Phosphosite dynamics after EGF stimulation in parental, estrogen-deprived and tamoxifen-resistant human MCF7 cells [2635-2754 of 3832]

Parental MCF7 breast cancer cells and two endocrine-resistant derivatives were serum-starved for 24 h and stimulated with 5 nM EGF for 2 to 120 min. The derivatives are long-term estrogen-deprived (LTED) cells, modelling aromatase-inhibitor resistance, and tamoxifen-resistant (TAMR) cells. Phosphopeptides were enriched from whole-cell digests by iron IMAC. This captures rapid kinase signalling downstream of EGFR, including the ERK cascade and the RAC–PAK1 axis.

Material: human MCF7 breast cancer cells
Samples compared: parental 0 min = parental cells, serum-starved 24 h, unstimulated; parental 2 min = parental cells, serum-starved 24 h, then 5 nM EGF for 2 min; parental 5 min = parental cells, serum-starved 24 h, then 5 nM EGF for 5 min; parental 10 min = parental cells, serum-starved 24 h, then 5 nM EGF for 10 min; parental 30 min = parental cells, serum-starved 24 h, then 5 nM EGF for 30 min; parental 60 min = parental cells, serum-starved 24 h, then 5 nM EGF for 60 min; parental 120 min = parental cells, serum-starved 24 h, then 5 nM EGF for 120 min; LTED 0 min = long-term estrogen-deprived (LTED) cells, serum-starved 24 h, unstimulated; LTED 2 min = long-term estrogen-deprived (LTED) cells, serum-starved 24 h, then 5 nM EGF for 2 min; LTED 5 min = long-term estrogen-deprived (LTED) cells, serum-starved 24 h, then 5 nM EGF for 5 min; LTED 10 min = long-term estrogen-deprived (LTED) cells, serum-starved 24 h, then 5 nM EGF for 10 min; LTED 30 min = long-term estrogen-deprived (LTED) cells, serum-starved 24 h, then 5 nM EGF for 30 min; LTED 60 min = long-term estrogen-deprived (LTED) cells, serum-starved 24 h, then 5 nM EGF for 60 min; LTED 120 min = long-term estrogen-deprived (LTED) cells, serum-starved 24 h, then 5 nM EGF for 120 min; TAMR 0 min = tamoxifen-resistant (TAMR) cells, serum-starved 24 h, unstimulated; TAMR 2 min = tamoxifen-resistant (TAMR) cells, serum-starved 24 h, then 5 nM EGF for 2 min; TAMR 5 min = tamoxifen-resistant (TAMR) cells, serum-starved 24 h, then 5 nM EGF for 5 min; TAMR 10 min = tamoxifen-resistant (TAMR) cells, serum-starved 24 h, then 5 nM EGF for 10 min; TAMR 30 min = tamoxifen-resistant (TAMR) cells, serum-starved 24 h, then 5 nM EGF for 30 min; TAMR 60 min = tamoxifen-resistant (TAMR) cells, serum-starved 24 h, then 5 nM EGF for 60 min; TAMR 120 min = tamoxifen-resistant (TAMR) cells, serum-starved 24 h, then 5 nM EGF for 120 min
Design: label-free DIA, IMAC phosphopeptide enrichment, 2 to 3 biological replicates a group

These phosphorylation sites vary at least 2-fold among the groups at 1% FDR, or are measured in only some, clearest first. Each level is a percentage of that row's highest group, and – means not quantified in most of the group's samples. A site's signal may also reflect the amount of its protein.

gene	site	protein_id	parental 0 min	parental 2 min	parental 5 min	parental 10 min	parental 30 min	parental 60 min	parental 120 min	LTED 0 min	LTED 2 min	LTED 5 min	LTED 10 min	LTED 30 min	LTED 60 min	LTED 120 min	TAMR 0 min	TAMR 2 min	TAMR 5 min	TAMR 10 min	TAMR 30 min	TAMR 60 min	TAMR 120 min
TNKS1BP1	S672	Q9C0C2	100	90	88	74	78	87	86	28	25	28	28	28	28	27	25	28	20	27	18	21	22
SELENOS	S140	Q9BQE4	38	35	28	30	33	47	41	83	100	79	78	87	70	94	17	21	–	14	–	16	15
ATF7IP	S445	Q6VMQ6	62	64	61	53	62	64	69	26	–	27	21	27	30	29	91	71	87	98	96	100	94
MICALL1	S309	Q8N3F8	–	–	33	30	–	–	–	–	–	66	78	43	26	–	–	18	79	100	60	31	–
GPRIN1	S914	Q7Z2K8	–	–	–	–	–	–	–	60	94	90	85	100	89	75	–	18	38	43	30	22	24
SAPCD2	S284	Q86UD0	–	68	–	47	53	69	68	60	100	85	63	58	68	63	–	–	–	9	–	–	–
GEN1	S893	Q17RS7	78	100	63	51	65	80	59	28	–	–	18	16	21	–	–	–	–	–	–	–	–
CHD8	S2046	Q9HCK8	100	61	84	96	97	86	73	43	49	46	39	55	57	56	42	40	34	34	25	23	29
PPP1R18	S125	Q6NYC8	–	–	–	–	83	100	–	–	–	–	–	–	73	–	–	11	–	–	–	–	–
FAM83H	S411	Q6ZRV2	75	78	74	82	100	82	84	77	68	66	61	68	76	84	41	49	27	21	31	37	32
NHERF1	S46	O14745	70	58	44	61	52	63	59	35	23	28	24	21	26	29	86	100	69	76	54	54	52
PAK2	S55	Q13177	–	–	–	–	–	–	–	21	100	86	37	47	56	37	10	58	48	26	17	13	11
DNMT1	S154	P26358	82	72	42	60	48	88	96	100	71	56	77	45	49	100	38	22	19	39	20	30	49
PRR12	S865	Q9ULL5	26	26	51	44	21	30	29	56	63	100	96	69	34	54	34	44	72	73	41	34	31
AHNAK	T4766	Q09666	29	30	100	100	38	41	42	36	34	46	68	53	34	25	20	17	20	33	16	17	14
PLEKHM1	S482	Q9Y4G2	–	–	9	–	–	–	–	–	–	–	–	–	–	–	100	91	48	37	12	–	15
KRT8	S404	P05787	49	100	60	49	42	63	80	19	29	13	–	28	–	29	–	–	–	–	–	31	32
RPS6	S244	P62753	36	58	57	100	53	45	43	33	23	40	58	22	18	21	64	57	80	70	40	36	32
MAP3K21	S614	Q5TCX8	54	43	46	39	46	48	44	35	35	29	31	40	37	33	74	82	82	83	92	100	90
SH3KBP1	S183	Q96B97	25	28	26	36	33	28	26	89	76	73	100	73	76	87	27	42	44	45	59	56	46
OSBP	S240	P22059	34	36	35	27	30	33	26	33	20	32	29	32	34	35	100	68	74	95	81	96	83
ESYT2	S758 and/or S761	A0FGR8	94	67	89	74	100	75	73	37	34	37	23	36	24	31	89	87	84	71	75	67	88
POLR2M	S270	P0CAP2	51	65	–	23	54	–	35	70	65	100	76	99	39	90	–	–	–	–	–	–	–
RPL23A	S43	P62750	100	91	85	84	90	92	87	50	57	51	51	54	49	57	99	90	78	85	83	90	80
TLN1	S1225	Q9Y490	–	–	–	–	12	10	–	–	–	–	–	–	100	–	–	–	–	–	–	92	–
PARG	S302	Q86W56	35	37	69	100	67	59	38	31	29	72	92	79	53	46	27	11	87	99	78	66	47
BCR	S459	P11274	45	95	93	80	97	87	100	32	34	42	39	66	57	45	42	43	35	24	41	15	20
TBC1D10B	T148	Q4KMP7	98	93	97	71	84	100	97	83	83	87	53	63	59	61	25	15	24	30	28	28	37
GAPVD1	S566 and/or S569	Q14C86	12	16	19	19	25	22	18	32	40	37	26	36	41	43	51	100	79	78	81	83	70
PTDSS1	S417	P48651	18	25	27	38	59	48	46	37	41	38	51	74	82	74	18	36	45	50	100	87	57
EIF4EBP1	Y34	Q13541	100	–	66	–	57	–	–	50	–	31	–	12	31	–	57	–	–	–	–	54	–
MAP3K11	S35	Q16584	93	94	74	90	94	100	88	74	84	70	88	72	70	76	–	26	40	–	30	–	38
SSH1	S576	Q8WYL5	73	59	65	62	75	88	87	78	95	90	70	100	90	100	49	20	37	29	44	56	31
SMTN	S576	P53814	–	–	12	17	–	–	–	–	–	–	–	17	18	–	100	64	69	87	53	83	70
MIDEAS	S996	Q6PJG2	23	42	18	43	25	22	27	90	100	93	99	90	80	89	23	54	76	72	57	27	35
ZNF692	S146	Q9BU19	–	–	18	53	17	–	–	–	–	27	74	26	16	–	–	30	100	53	73	26	–
SYTL2	S154	Q9HCH5	19	16	19	25	23	27	29	100	67	89	46	65	84	76	42	51	38	53	55	42	66
ARHGAP35	S970	Q9NRY4	26	44	31	17	27	34	25	100	65	72	72	70	68	90	17	26	16	24	18	16	25
CERT1	S132	Q9Y5P4	74	74	62	71	80	84	88	85	78	80	72	72	100	100	44	28	46	38	54	57	64
TNKS1BP1	S1103	Q9C0C2	43	46	83	68	38	49	46	34	43	47	66	46	38	22	68	81	88	100	75	63	42
IRS1	S1100	P35568	90	87	100	82	87	74	82	–	18	29	31	16	–	38	35	51	52	44	41	37	33
VCP	S702	P55072	47	41	31	34	36	33	37	88	75	83	83	91	75	100	72	60	59	59	57	53	59
DNAJA1	S188	P31689	58	41	37	34	42	48	30	33	–	23	24	30	30	23	58	93	73	81	82	100	74
PI4KA	S265	P42356	76	100	89	65	67	86	62	95	82	89	56	80	79	80	–	23	–	17	31	–	33
SPATS2L	S135	Q9NUQ6	–	–	39	45	19	29	17	24	27	43	98	100	95	58	–	24	32	24	26	18	–
CELSR1	S2960	Q9NYQ6	71	91	96	100	92	67	81	–	–	28	31	22	19	15	14	–	31	22	–	–	–
PAPOLG	S525	Q9BWT3	–	–	11	61	–	–	–	–	–	27	14	16	–	–	–	57	100	92	60	–	–
PLEKHA5	S809	Q9HAU0	74	63	58	62	73	86	74	84	76	66	79	78	95	100	50	23	22	48	53	54	51
MACF1	T5327	Q9UPN3	34	22	26	18	36	17	16	88	59	42	49	43	56	100	21	40	26	17	39	53	37
PARD3	S1178	Q8TEW0	18	27	28	31	16	21	15	24	96	100	70	73	64	36	18	28	46	19	34	–	19
DDX39A	T171	O00148	51	41	38	50	53	41	61	38	34	26	19	35	25	19	100	91	76	81	99	95	95
RECQL5	S858	O94762	16	36	39	54	38	30	–	57	100	96	67	77	38	36	–	52	23	–	–	–	–
KRT19	Y65	P08727	100	–	–	–	–	69	97	–	–	–	–	32	–	–	16	28	14	–	–	–	–
SVIL	S221	O95425	29	28	34	37	48	25	23	79	90	83	92	100	98	92	45	72	74	68	71	80	79
MEPCE	S152	Q7L2J0	40	41	48	60	51	38	47	31	36	84	95	66	53	38	26	65	100	84	70	56	38
FAM83B	S764	Q5T0W9	59	73	93	74	100	85	75	51	64	54	47	58	49	65	52	29	–	26	–	33	38
SRRM2	S1478	Q9UQ35	28	37	42	65	81	64	51	28	36	42	63	98	95	56	26	40	100	49	82	60	48
NASP	S451	P49321	26	15	19	23	27	42	36	66	53	61	32	36	59	56	83	82	91	74	74	61	100
TRIM11	S85	Q96F44	62	72	77	71	95	81	84	66	70	70	98	87	100	79	36	32	36	34	47	42	46
USP37	S210	Q86T82	–	26	44	58	34	36	20	20	37	51	100	63	71	39	–	14	32	24	35	17	–
LRFN4	S575	Q6PJG9	78	76	82	100	75	73	57	–	20	–	–	–	–	–	–	–	–	–	–	–	–
CCNY	S83	Q8ND76	11	16	22	18	15	18	14	71	72	84	65	88	77	79	50	90	100	59	55	58	42
ARHGEF10	S1232	O15013	19	15	–	17	17	17	22	46	45	68	98	43	35	35	18	94	100	69	67	31	–
PLEKHA6	S251	Q9Y2H5	40	60	67	100	42	33	31	15	32	50	23	30	14	–	–	–	19	25	17	–	–
BNIP3L	S120	O60238	53	44	68	35	65	57	62	25	49	45	19	37	19	26	74	55	65	79	85	43	100
H1-10	S27	Q92522	38	–	–	–	–	–	–	64	62	76	100	61	77	88	–	9	–	–	–	–	–
UNC45A	T15	Q9H3U1	100	98	85	86	67	90	76	83	91	82	81	66	73	67	15	9	25	17	18	19	21
ITPR3	S916	Q14573	46	39	38	35	29	32	32	45	47	41	42	35	37	49	73	100	79	78	73	72	87
ATP6V0A2	S154	Q9Y487	45	–	31	32	31	–	41	69	81	50	68	95	100	77	19	24	36	17	29	34	73
TMEM94	S444	Q12767	85	100	100	56	99	56	96	27	19	26	15	24	22	–	–	–	–	–	–	–	–
H1-10	S31	Q92522	78	72	66	63	60	77	46	100	99	84	77	64	92	95	34	22	34	14	26	24	25
MAP4	S636	P27816	71	75	67	66	66	65	66	99	100	91	100	94	90	89	37	27	36	32	37	28	30
CYFIP1	T1234	Q7L576	32	22	55	32	46	25	21	47	42	60	32	62	53	50	86	83	79	78	100	96	98
ATAD2	S1243	Q6PL18	43	41	40	43	50	59	81	70	66	68	68	83	100	85	20	35	34	29	39	32	46
AHDC1	S846	Q5TGY3	44	88	83	63	95	77	79	67	58	72	71	100	72	60	–	–	–	26	52	40	20
SYTL2	S278	Q9HCH5	29	–	23	18	20	26	27	89	83	100	79	71	80	55	50	35	51	30	36	–	37
CTNND2	S267	Q9UQB3	76	72	73	43	54	60	52	100	94	97	72	74	78	60	15	13	26	18	17	12	25
GAPDH	S333	P04406	53	53	52	48	47	53	42	22	43	24	38	25	36	24	82	64	72	85	95	100	89
NOLC1	S538	Q14978	38	34	37	38	37	44	43	33	33	29	27	25	27	26	95	100	99	64	68	82	64
REPIN1	T259	Q9BWE0	26	–	25	–	–	–	–	–	–	–	39	–	–	–	–	34	100	55	–	34	40
TBX2	S705 and/or S710	Q13207	98	99	86	87	100	94	91	75	69	72	78	73	67	80	47	44	42	28	32	31	36
BCR	S236	P11274	25	–	62	78	60	42	–	–	–	59	100	82	62	–	–	46	66	73	56	44	–
CEP350	S473	Q5VT06	40	55	38	42	53	43	58	84	62	78	37	61	30	100	28	12	–	10	16	15	12
NCOR1	S1533	O75376	100	43	51	52	68	68	74	55	35	35	47	48	47	62	11	18	15	17	29	34	28
KRT8	S274	P05787	100	85	76	67	76	80	89	59	55	59	56	55	54	52	30	31	38	30	37	38	39
PCDH1	S962	Q08174	13	–	–	–	–	–	–	44	–	29	43	–	32	30	100	40	72	–	72	79	86
STBD1	S211	O95210	12	16	16	12	–	11	14	32	30	68	39	33	23	29	60	100	35	44	40	29	47
EPB41	S191	P11171	100	85	75	80	94	91	93	21	23	26	27	29	22	25	56	51	39	59	46	60	55
PTOV1	S53	Q86YD1	72	80	73	72	85	89	80	99	91	83	92	83	96	100	31	34	38	33	35	45	43
PABIR2	S119	Q7Z309	31	26	27	30	38	29	32	74	69	79	82	80	74	79	100	94	79	86	81	80	68
TBX2	S386	Q13207	90	91	85	87	88	89	100	67	61	66	65	69	61	67	23	28	31	25	25	21	–
TANC2	S1579	Q9HCD6	80	100	54	44	57	56	43	18	–	15	27	15	–	16	47	–	25	25	–	21	–
MARCKS	S131	P29966	–	19	–	–	26	–	21	91	–	–	74	100	71	90	–	–	–	–	–	–	–
ZMYND8	S425	Q9ULU4	31	21	40	57	27	18	35	21	24	65	44	66	25	17	34	58	75	100	61	52	36
GSK3B	S9	P49841	18	46	45	44	37	40	27	42	64	71	100	73	84	60	25	39	73	73	52	40	36
MTSS2	S428	Q765P7	73	94	96	90	99	100	95	–	–	–	27	–	25	–	51	–	43	48	39	56	45
GPHN	S200	Q9NQX3	24	–	23	20	22	21	19	40	39	40	38	40	100	69	–	13	21	23	–	–	28
DCP1A	S226	Q9NPI6	27	44	51	98	81	65	60	16	31	26	95	100	84	59	19	–	39	64	66	55	25
SLC35F6	T365	Q8N357	100	95	72	70	–	81	77	25	28	–	–	12	–	16	20	24	29	16	16	16	22
ZNF318	T2085	Q5VUA4	22	22	–	–	–	–	–	–	100	17	–	13	–	–	28	–	–	29	–	17	15
AKT1	S124	P31749	58	37	38	62	49	37	52	100	99	89	60	77	82	77	53	13	39	48	49	48	64
TRIM16	S60	O95361	24	27	24	27	27	27	23	24	24	23	27	22	23	25	100	70	58	76	70	84	69
AHDC1	S596	Q5TGY3	100	95	84	92	75	77	86	42	25	42	39	47	42	39	–	20	30	–	19	–	13
CBX5	S92	P45973	21	25	25	23	22	28	26	100	89	81	76	79	81	88	36	46	41	27	39	35	27
PARD3	S383	Q8TEW0	93	100	85	80	78	88	100	66	62	26	51	69	62	66	20	29	28	31	39	40	33
RPL18	S130	Q07020	78	70	64	68	56	68	65	41	39	39	35	42	43	39	74	86	89	100	77	87	72
MIA2	S1255	Q96PC5	52	34	27	38	32	33	39	100	55	58	42	57	54	53	32	51	56	15	14	16	18
PTOV1	S36	Q86YD1	75	71	66	71	78	76	83	84	100	85	88	95	84	93	36	30	36	39	47	43	53
ALDOA	S46	P04075	43	42	39	40	38	41	37	55	62	50	61	60	55	59	50	70	100	59	62	75	79
KDELR3	S209	O43731	100	83	77	93	84	87	85	43	31	43	28	41	45	–	–	17	21	–	24	27	26
ZNF318	S1896	Q5VUA4	100	89	97	88	72	92	98	70	75	72	80	55	60	58	56	43	48	62	37	33	41
RACK1	T316	P63244	–	–	–	18	–	15	12	–	–	–	–	–	–	–	98	80	40	61	81	79	100
TP53BP1	S366	Q12888	35	36	95	100	51	33	28	29	36	78	84	63	58	30	19	43	95	76	63	39	26
KIF13B	S732	Q9NQT8	–	–	–	–	–	–	14	82	100	76	54	71	–	84	–	–	–	–	–	21	18
MARK3	S419	P27448	25	–	33	23	16	18	29	48	56	91	75	70	62	51	72	97	90	100	85	71	65
POC5	S109	Q8NA72	33	36	87	100	55	41	35	36	46	81	66	65	48	38	25	25	–	77	58	47	46
ICE1	S1854	Q9Y2F5	59	60	52	48	53	59	60	47	36	41	38	43	44	45	100	82	92	84	89	99	99
CPNE3	S60	O75131	20	23	25	36	32	24	30	30	–	26	24	28	39	30	81	54	58	76	80	100	80
ZC3HAV1	S284	Q7Z2W4	33	30	30	32	30	28	25	58	58	67	67	65	65	56	65	100	100	91	95	69	66
VARS1	S570	P26640	25	–	–	–	25	–	34	–	–	22	–	–	–	–	75	100	76	67	69	76	82